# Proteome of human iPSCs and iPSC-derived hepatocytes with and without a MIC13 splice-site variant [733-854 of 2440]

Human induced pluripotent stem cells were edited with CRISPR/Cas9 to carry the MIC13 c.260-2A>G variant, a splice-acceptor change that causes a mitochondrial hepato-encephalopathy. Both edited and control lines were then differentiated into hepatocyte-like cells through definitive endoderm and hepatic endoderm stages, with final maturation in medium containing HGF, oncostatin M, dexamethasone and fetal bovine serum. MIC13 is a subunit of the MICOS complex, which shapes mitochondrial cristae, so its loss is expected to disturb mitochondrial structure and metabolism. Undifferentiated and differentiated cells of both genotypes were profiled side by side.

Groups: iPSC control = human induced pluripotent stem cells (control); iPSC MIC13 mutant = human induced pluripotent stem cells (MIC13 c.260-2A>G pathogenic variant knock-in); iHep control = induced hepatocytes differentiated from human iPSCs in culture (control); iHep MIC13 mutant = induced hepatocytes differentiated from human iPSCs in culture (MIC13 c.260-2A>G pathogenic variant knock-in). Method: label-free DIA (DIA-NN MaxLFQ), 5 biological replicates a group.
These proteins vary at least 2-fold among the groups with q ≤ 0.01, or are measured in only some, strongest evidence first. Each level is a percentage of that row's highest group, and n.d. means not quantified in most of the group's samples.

EPCAM (Epithelial cell adhesion molecule) [P16422]: iPSC control = 39, iPSC MIC13 mutant = 31, iHep control = 90, iHep MIC13 mutant = 100; TRMT1 (tRNA (guanine(26)-N(2))-dimethyltransferase) [Q9NXH9]: iPSC control = 97, iPSC MIC13 mutant = 100, iHep control = 34, iHep MIC13 mutant = 33; BID (BH3-interacting domain death agonist) [P55957]: iPSC control = 60, iPSC MIC13 mutant = 100, iHep control = 29, iHep MIC13 mutant = 36; NIPSNAP2 (Protein NipSnap homolog 2) [O75323]: iPSC control = 33, iPSC MIC13 mutant = 32, iHep control = 100, iHep MIC13 mutant = 99; DYSF (Dysferlin) [O75923]: iPSC control = 38, iPSC MIC13 mutant = 33, iHep control = 93, iHep MIC13 mutant = 100; PRDX5 (Peroxiredoxin-5, mitochondrial) [P30044]: iPSC control = 36, iPSC MIC13 mutant = 41, iHep control = 97, iHep MIC13 mutant = 100; ITFG1 (T-cell immunomodulatory protein) [Q8TB96]: iPSC control = 34, iPSC MIC13 mutant = 33, iHep control = 100, iHep MIC13 mutant = 93; PALS1 (Protein PALS1) [Q8N3R9]: iPSC control = 41, iPSC MIC13 mutant = 34, iHep control = 96, iHep MIC13 mutant = 100; MTAP (S-methyl-5'-thioadenosine phosphorylase) [Q13126]: iPSC control = 83, iPSC MIC13 mutant = 100, iHep control = 34, iHep MIC13 mutant = 40; MAN2A1 (Alpha-mannosidase 2) [Q16706]: iPSC control = 45, iPSC MIC13 mutant = 35, iHep control = 84, iHep MIC13 mutant = 100; NUDC (Nuclear migration protein nudC) [Q9Y266]: iPSC control = 88, iPSC MIC13 mutant = 100, iHep control = 33, iHep MIC13 mutant = 34; MYH9 (Myosin-9) [P35579]: iPSC control = 32, iPSC MIC13 mutant = 35, iHep control = 92, iHep MIC13 mutant = 100; BCKDHB (2-oxoisovalerate dehydrogenase subunit beta, mitochondrial) [P21953]: iPSC control = 35, iPSC MIC13 mutant = 44, iHep control = 81, iHep MIC13 mutant = 100; PWP1 (Periodic tryptophan protein 1 homolog) [Q13610]: iPSC control = 100, iPSC MIC13 mutant = 97, iHep control = 37, iHep MIC13 mutant = 36; KLRG2 (Killer cell lectin-like receptor subfamily G member 2) [A4D1S0]: iPSC control = 34, iPSC MIC13 mutant = 31, iHep control = 100, iHep MIC13 mutant = 74; SERPINH1 (Serpin H1) [P50454]: iPSC control = 41, iPSC MIC13 mutant = 33, iHep control = 100, iHep MIC13 mutant = 91; BTF3 (Transcription factor BTF3) [P20290]: iPSC control = 84, iPSC MIC13 mutant = 100, iHep control = 38, iHep MIC13 mutant = 28; AGPAT1 (1-acyl-sn-glycerol-3-phosphate acyltransferase alpha) [Q99943]: iPSC control = 33, iPSC MIC13 mutant = 37, iHep control = 82, iHep MIC13 mutant = 100; GBF1 (Golgi-specific brefeldin A-resistance guanine nucleotide exchange factor 1) [Q92538]: iPSC control = 39, iPSC MIC13 mutant = 38, iHep control = 100, iHep MIC13 mutant = 87; GATD3 (Glutamine amidotransferase-like class 1 domain-containing protein 3, mitochondrial) [P0DPI2]: iPSC control = 36, iPSC MIC13 mutant = 35, iHep control = 98, iHep MIC13 mutant = 100; TLK2 (Serine/threonine-protein kinase tousled-like 2) [Q86UE8]: iPSC control = 83, iPSC MIC13 mutant = 100, iHep control = 25, iHep MIC13 mutant = 31; DDX18 (ATP-dependent RNA helicase DDX18) [Q9NVP1]: iPSC control = 100, iPSC MIC13 mutant = 79, iHep control = 37, iHep MIC13 mutant = 37; MARS1 (Methionine--tRNA ligase, cytoplasmic) [P56192]: iPSC control = 91, iPSC MIC13 mutant = 100, iHep control = 41, iHep MIC13 mutant = 38; ACAT1 (Acetyl-CoA acetyltransferase, mitochondrial) [P24752]: iPSC control = 31, iPSC MIC13 mutant = 38, iHep control = 100, iHep MIC13 mutant = 93; HS2ST1 (Heparan sulfate 2-O-sulfotransferase 1) [Q7LGA3]: iPSC control = 36, iPSC MIC13 mutant = 28, iHep control = 96, iHep MIC13 mutant = 100; ACTN4 (Alpha-actinin-4) [O43707]: iPSC control = 41, iPSC MIC13 mutant = 32, iHep control = 96, iHep MIC13 mutant = 100; ECI1 (Enoyl-CoA delta isomerase 1, mitochondrial) [P42126]: iPSC control = 27, iPSC MIC13 mutant = 30, iHep control = 98, iHep MIC13 mutant = 100; WDR6 (tRNA (34-2'-O)-methyltransferase regulator WDR6) [Q9NNW5]: iPSC control = 100, iPSC MIC13 mutant = 92, iHep control = 37, iHep MIC13 mutant = 35; RPF2 (Ribosome production factor 2 homolog) [Q9H7B2]: iPSC control = 100, iPSC MIC13 mutant = 79, iHep control = 38, iHep MIC13 mutant = 34; HSPH1 (Heat shock protein 105 kDa) [Q92598]: iPSC control = 92, iPSC MIC13 mutant = 100, iHep control = 41, iHep MIC13 mutant = 34.
LMAN2 (Vesicular integral-membrane protein VIP36) [Q12907]: iPSC control = 42, iPSC MIC13 mutant = 36, iHep control = 91, iHep MIC13 mutant = 100; PCCB (Propionyl-CoA carboxylase beta chain, mitochondrial) [P05166]: iPSC control = 36, iPSC MIC13 mutant = 41, iHep control = 98, iHep MIC13 mutant = 100; CRACD (Capping protein-inhibiting regulator of actin dynamics) [Q6ZU35]: iPSC control = 36, iPSC MIC13 mutant = 34, iHep control = 89, iHep MIC13 mutant = 100; ANXA4 (Annexin A4) [P09525]: iPSC control = n.d., iPSC MIC13 mutant = 25, iHep control = 93, iHep MIC13 mutant = 100; TAGLN2 (Transgelin-2) [P37802]: iPSC control = 29, iPSC MIC13 mutant = 23, iHep control = 100, iHep MIC13 mutant = 80; PHAX (Phosphorylated adapter RNA export protein) [Q9H814]: iPSC control = 100, iPSC MIC13 mutant = 87, iHep control = 31, iHep MIC13 mutant = 26; NAP1L1 (Nucleosome assembly protein 1-like 1) [P55209]: iPSC control = 77, iPSC MIC13 mutant = 100, iHep control = 29, iHep MIC13 mutant = 29; DOCK4 (Dedicator of cytokinesis protein 4) [Q8N1I0]: iPSC control = 45, iPSC MIC13 mutant = 33, iHep control = 97, iHep MIC13 mutant = 100; GTF3C1 (General transcription factor 3C polypeptide 1) [Q12789]: iPSC control = 100, iPSC MIC13 mutant = 93, iHep control = 37, iHep MIC13 mutant = 41; HS6ST2 (Heparan-sulfate 6-O-sulfotransferase 2) [Q96MM7]: iPSC control = 34, iPSC MIC13 mutant = 26, iHep control = 89, iHep MIC13 mutant = 100; SLC38A10 (Solute carrier family 38 member 10) [Q9HBR0]: iPSC control = 41, iPSC MIC13 mutant = 30, iHep control = 90, iHep MIC13 mutant = 100; ETHE1 (Persulfide dioxygenase ETHE1, mitochondrial) [O95571]: iPSC control = 35, iPSC MIC13 mutant = 42, iHep control = 97, iHep MIC13 mutant = 100; CPVL (Probable serine carboxypeptidase CPVL) [Q9H3G5]: iPSC control = 37, iPSC MIC13 mutant = 36, iHep control = 91, iHep MIC13 mutant = 100; BRMS1 (Breast cancer metastasis-suppressor 1) [Q9HCU9]: iPSC control = 100, iPSC MIC13 mutant = 90, iHep control = n.d., iHep MIC13 mutant = 23; RNASET2 (Ribonuclease T2) [O00584]: iPSC control = 49, iPSC MIC13 mutant = 32, iHep control = 85, iHep MIC13 mutant = 100; CLCC1 (Chloride channel CLIC-like protein 1) [Q96S66]: iPSC control = 40, iPSC MIC13 mutant = 31, iHep control = 100, iHep MIC13 mutant = 90; PLBD1 (Phospholipase B-like 1) [Q6P4A8]: iPSC control = 54, iPSC MIC13 mutant = 30, iHep control = 100, iHep MIC13 mutant = 93; ISYNA1 (Inositol-3-phosphate synthase 1) [Q9NPH2]: iPSC control = 86, iPSC MIC13 mutant = 100, iHep control = 31, iHep MIC13 mutant = 31; LSG1 (Large subunit GTPase 1 homolog) [Q9H089]: iPSC control = 100, iPSC MIC13 mutant = 88, iHep control = 34, iHep MIC13 mutant = 37; SDC1 (Syndecan-1) [P18827]: iPSC control = 28, iPSC MIC13 mutant = 23, iHep control = 76, iHep MIC13 mutant = 100; FUCA2 (Plasma alpha-L-fucosidase) [Q9BTY2]: iPSC control = 37, iPSC MIC13 mutant = 38, iHep control = 84, iHep MIC13 mutant = 100; PTGES3 (Prostaglandin E synthase 3) [Q15185]: iPSC control = 92, iPSC MIC13 mutant = 100, iHep control = 34, iHep MIC13 mutant = 34; ACBD5 (Acyl-CoA-binding domain-containing protein 5) [Q5T8D3]: iPSC control = 35, iPSC MIC13 mutant = 39, iHep control = 96, iHep MIC13 mutant = 100; ELOA (Elongin-A) [Q14241]: iPSC control = 100, iPSC MIC13 mutant = 82, iHep control = 34, iHep MIC13 mutant = 45; GLRX (Glutaredoxin-1) [P35754]: iPSC control = n.d., iPSC MIC13 mutant = 27, iHep control = 100, iHep MIC13 mutant = 96; ABLIM1 (Actin-binding LIM protein 1) [O14639]: iPSC control = 40, iPSC MIC13 mutant = 35, iHep control = 100, iHep MIC13 mutant = 82; NOLC1 (Nucleolar and coiled-body phosphoprotein 1) [Q14978]: iPSC control = 100, iPSC MIC13 mutant = 99, iHep control = 30, iHep MIC13 mutant = 30; DOCK6 (Dedicator of cytokinesis protein 6) [Q96HP0]: iPSC control = 36, iPSC MIC13 mutant = 33, iHep control = 92, iHep MIC13 mutant = 100; ARL14EP (ARL14 effector protein) [Q8N8R7]: iPSC control = 96, iPSC MIC13 mutant = 100, iHep control = 33, iHep MIC13 mutant = 34; NPC1 (NPC intracellular cholesterol transporter 1) [O15118]: iPSC control = 38, iPSC MIC13 mutant = 37, iHep control = 100, iHep MIC13 mutant = 85.
HNRNPUL2 (Heterogeneous nuclear ribonucleoprotein U-like protein 2) [Q1KMD3]: iPSC control = 38, iPSC MIC13 mutant = 35, iHep control = 100, iHep MIC13 mutant = 97; POM121 (Nuclear envelope pore membrane protein POM 121) [Q96HA1]: iPSC control = 100, iPSC MIC13 mutant = 88, iHep control = 38, iHep MIC13 mutant = 33; PIN4 (Peptidyl-prolyl cis-trans isomerase NIMA-interacting 4) [Q9Y237]: iPSC control = 79, iPSC MIC13 mutant = 100, iHep control = 40, iHep MIC13 mutant = 34; RRP12 (RRP12-like protein) [Q5JTH9]: iPSC control = 100, iPSC MIC13 mutant = 72, iHep control = 39, iHep MIC13 mutant = 42; CGN (Cingulin) [Q9P2M7]: iPSC control = 39, iPSC MIC13 mutant = 40, iHep control = 100, iHep MIC13 mutant = 92; NOCT (Nocturnin) [Q9UK39]: iPSC control = 100, iPSC MIC13 mutant = 60, iHep control = 41, iHep MIC13 mutant = 30; EEF2 (Elongation factor 2) [P13639]: iPSC control = 81, iPSC MIC13 mutant = 100, iHep control = 36, iHep MIC13 mutant = 38; CCT5 (T-complex protein 1 subunit epsilon) [P48643]: iPSC control = 92, iPSC MIC13 mutant = 100, iHep control = 43, iHep MIC13 mutant = 40; JMJD1C (Probable JmjC domain-containing histone demethylation protein 2C) [Q15652]: iPSC control = 100, iPSC MIC13 mutant = 85, iHep control = 27, iHep MIC13 mutant = n.d.; RAB5C (Ras-related protein Rab-5C) [P51148]: iPSC control = 42, iPSC MIC13 mutant = 36, iHep control = 100, iHep MIC13 mutant = 93; RPL38 (Large ribosomal subunit protein eL38) [P63173]: iPSC control = 100, iPSC MIC13 mutant = 100, iHep control = 32, iHep MIC13 mutant = 30; TBCD (Tubulin-specific chaperone D) [Q9BTW9]: iPSC control = 75, iPSC MIC13 mutant = 100, iHep control = 33, iHep MIC13 mutant = 35; ZNF219 (Zinc finger protein 219) [Q9P2Y4]: iPSC control = 91, iPSC MIC13 mutant = 100, iHep control = 26, iHep MIC13 mutant = 39; GRAMD1A (Protein Aster-A) [Q96CP6]: iPSC control = 100, iPSC MIC13 mutant = 75, iHep control = 44, iHep MIC13 mutant = 36; FRAS1 (Extracellular matrix organizing protein FRAS1) [Q86XX4]: iPSC control = 100, iPSC MIC13 mutant = 81, iHep control = 37, iHep MIC13 mutant = 35; ATAD3B (ATPase family AAA domain-containing protein 3B) [Q5T9A4]: iPSC control = 100, iPSC MIC13 mutant = 61, iHep control = 36, iHep MIC13 mutant = 31; RBBP7 (Histone-binding protein RBBP7) [Q16576]: iPSC control = 80, iPSC MIC13 mutant = 100, iHep control = 39, iHep MIC13 mutant = 45; GM2A (Ganglioside GM2 activator) [P17900]: iPSC control = 32, iPSC MIC13 mutant = 31, iHep control = 88, iHep MIC13 mutant = 100; LPP (Lipoma-preferred partner) [Q93052]: iPSC control = 36, iPSC MIC13 mutant = 39, iHep control = 100, iHep MIC13 mutant = 84; SFXN4 (Sideroflexin-4) [Q6P4A7]: iPSC control = 42, iPSC MIC13 mutant = 34, iHep control = 100, iHep MIC13 mutant = 97; GGCX (Vitamin K-dependent gamma-carboxylase) [P38435]: iPSC control = 40, iPSC MIC13 mutant = 35, iHep control = 91, iHep MIC13 mutant = 100; ANKRD13A (Ankyrin repeat domain-containing protein 13A) [Q8IZ07]: iPSC control = 22, iPSC MIC13 mutant = 23, iHep control = 100, iHep MIC13 mutant = 85; MYORG (Myogenesis-regulating glycosidase) [Q6NSJ0]: iPSC control = 24, iPSC MIC13 mutant = n.d., iHep control = 92, iHep MIC13 mutant = 100; LARS1 (Leucine--tRNA ligase, cytoplasmic) [Q9P2J5]: iPSC control = 75, iPSC MIC13 mutant = 100, iHep control = 36, iHep MIC13 mutant = 39; MAP3K4 (Mitogen-activated protein kinase kinase kinase 4) [Q9Y6R4]: iPSC control = 82, iPSC MIC13 mutant = 100, iHep control = 28, iHep MIC13 mutant = 22; EPHB3 (Ephrin type-B receptor 3) [P54753]: iPSC control = 26, iPSC MIC13 mutant = n.d., iHep control = 85, iHep MIC13 mutant = 100; SLC1A5 (Neutral amino acid transporter B(0)) [Q15758]: iPSC control = 95, iPSC MIC13 mutant = 100, iHep control = 25, iHep MIC13 mutant = 29; MGME1 (Mitochondrial genome maintenance exonuclease 1) [Q9BQP7]: iPSC control = 100, iPSC MIC13 mutant = 77, iHep control = 34, iHep MIC13 mutant = 33; ARFGAP1 (ADP-ribosylation factor GTPase-activating protein 1) [Q8N6T3]: iPSC control = 42, iPSC MIC13 mutant = 40, iHep control = 100, iHep MIC13 mutant = 92; TSPAN9 (Tetraspanin-9) [O75954]: iPSC control = 43, iPSC MIC13 mutant = 33, iHep control = 87, iHep MIC13 mutant = 100.
NDRG3 (Protein NDRG3) [Q9UGV2]: iPSC control = 100, iPSC MIC13 mutant = 87, iHep control = 29, iHep MIC13 mutant = 30; AP2A2 (AP-2 complex subunit alpha-2) [O94973]: iPSC control = 38, iPSC MIC13 mutant = 39, iHep control = 100, iHep MIC13 mutant = 92; NEDD4L (E3 ubiquitin-protein ligase NEDD4-like) [Q96PU5]: iPSC control = 47, iPSC MIC13 mutant = 39, iHep control = 94, iHep MIC13 mutant = 100; SGSM3 (Small G protein signaling modulator 3) [Q96HU1]: iPSC control = n.d., iPSC MIC13 mutant = 100, iHep control = 20, iHep MIC13 mutant = 20; DDAH2 (Putative hydrolase DDAH2) [O95865]: iPSC control = 31, iPSC MIC13 mutant = 54, iHep control = 92, iHep MIC13 mutant = 100; PAK1IP1 (p21-activated protein kinase-interacting protein 1) [Q9NWT1]: iPSC control = 100, iPSC MIC13 mutant = 75, iHep control = 23, iHep MIC13 mutant = 22; AIFM1 (Apoptosis-inducing factor 1, mitochondrial) [O95831]: iPSC control = 35, iPSC MIC13 mutant = 37, iHep control = 100, iHep MIC13 mutant = 93; GNB4 (Guanine nucleotide-binding protein subunit beta-4) [Q9HAV0]: iPSC control = 46, iPSC MIC13 mutant = 38, iHep control = 99, iHep MIC13 mutant = 100; ABCC10 (ATP-binding cassette sub-family C member 10) [Q5T3U5]: iPSC control = 39, iPSC MIC13 mutant = 30, iHep control = 100, iHep MIC13 mutant = 93; DHTKD1 (2-oxoadipate dehydrogenase complex component E1) [Q96HY7]: iPSC control = 40, iPSC MIC13 mutant = 37, iHep control = 100, iHep MIC13 mutant = 93; GLRX3 (Glutaredoxin-3) [O76003]: iPSC control = 81, iPSC MIC13 mutant = 100, iHep control = 40, iHep MIC13 mutant = 35; PHGDH (D-3-phosphoglycerate dehydrogenase) [O43175]: iPSC control = 56, iPSC MIC13 mutant = 100, iHep control = 28, iHep MIC13 mutant = 29; TNFRSF10B (Tumor necrosis factor receptor superfamily member 10B) [O14763]: iPSC control = 35, iPSC MIC13 mutant = 37, iHep control = 75, iHep MIC13 mutant = 100; ANO10 (Anoctamin-10) [Q9NW15]: iPSC control = 47, iPSC MIC13 mutant = 35, iHep control = 100, iHep MIC13 mutant = 96; PAFAH1B3 (Platelet-activating factor acetylhydrolase IB subunit alpha1) [Q15102]: iPSC control = 50, iPSC MIC13 mutant = 100, iHep control = 27, iHep MIC13 mutant = 30; YAF2 (YY1-associated factor 2) [Q8IY57]: iPSC control = n.d., iPSC MIC13 mutant = 21, iHep control = 96, iHep MIC13 mutant = 100; DAXX (Death domain-associated protein 6) [Q9UER7]: iPSC control = 99, iPSC MIC13 mutant = 100, iHep control = 39, iHep MIC13 mutant = 33; EIF1B (Eukaryotic translation initiation factor 1b) [O60739]: iPSC control = 100, iPSC MIC13 mutant = 90, iHep control = 39, iHep MIC13 mutant = 38; ZNF217 (Zinc finger protein 217) [O75362]: iPSC control = 100, iPSC MIC13 mutant = 98, iHep control = n.d., iHep MIC13 mutant = 29; GNL2 (Nucleolar GTP-binding protein 2) [Q13823]: iPSC control = 100, iPSC MIC13 mutant = 76, iHep control = 32, iHep MIC13 mutant = 35; SEC31A (Protein transport protein Sec31A) [O94979]: iPSC control = 35, iPSC MIC13 mutant = 36, iHep control = 100, iHep MIC13 mutant = 87; L1CAM (Neural cell adhesion molecule L1) [P32004]: iPSC control = 100, iPSC MIC13 mutant = 79, iHep control = 31, iHep MIC13 mutant = 40; ERBB2 (Receptor tyrosine-protein kinase erbB-2) [P04626]: iPSC control = 87, iPSC MIC13 mutant = 100, iHep control = 31, iHep MIC13 mutant = 41; PHF20 (PHD finger protein 20) [Q9BVI0]: iPSC control = 89, iPSC MIC13 mutant = 100, iHep control = n.d., iHep MIC13 mutant = 18; PHYH (Phytanoyl-CoA dioxygenase, peroxisomal) [O14832]: iPSC control = 31, iPSC MIC13 mutant = 42, iHep control = 91, iHep MIC13 mutant = 100; FAHD2A (Oxaloacetate tautomerase FAHD2A, mitochondrial) [Q96GK7]: iPSC control = 42, iPSC MIC13 mutant = 44, iHep control = 81, iHep MIC13 mutant = 100; PIP4P2 (Type 2 phosphatidylinositol 4,5-bisphosphate 4-phosphatase) [Q8N4L2]: iPSC control = 77, iPSC MIC13 mutant = 100, iHep control = n.d., iHep MIC13 mutant = 21; ZNF675 (Zinc finger protein 675) [Q8TD23]: iPSC control = 100, iPSC MIC13 mutant = 73, iHep control = 27, iHep MIC13 mutant = 28; ACSF3 (Malonate--CoA ligase ACSF3, mitochondrial) [Q4G176]: iPSC control = 34, iPSC MIC13 mutant = 34, iHep control = 100, iHep MIC13 mutant = 99; AMN (Protein amnionless) [Q9BXJ7]: iPSC control = n.d., iPSC MIC13 mutant = n.d., iHep control = 100, iHep MIC13 mutant = 20.
HGH1 (Protein HGH1 homolog) [Q9BTY7]: iPSC control = 75, iPSC MIC13 mutant = 100, iHep control = 30, iHep MIC13 mutant = 26; CTH (Cystathionine gamma-lyase) [P32929]: iPSC control = 34, iPSC MIC13 mutant = 41, iHep control = 100, iHep MIC13 mutant = 76.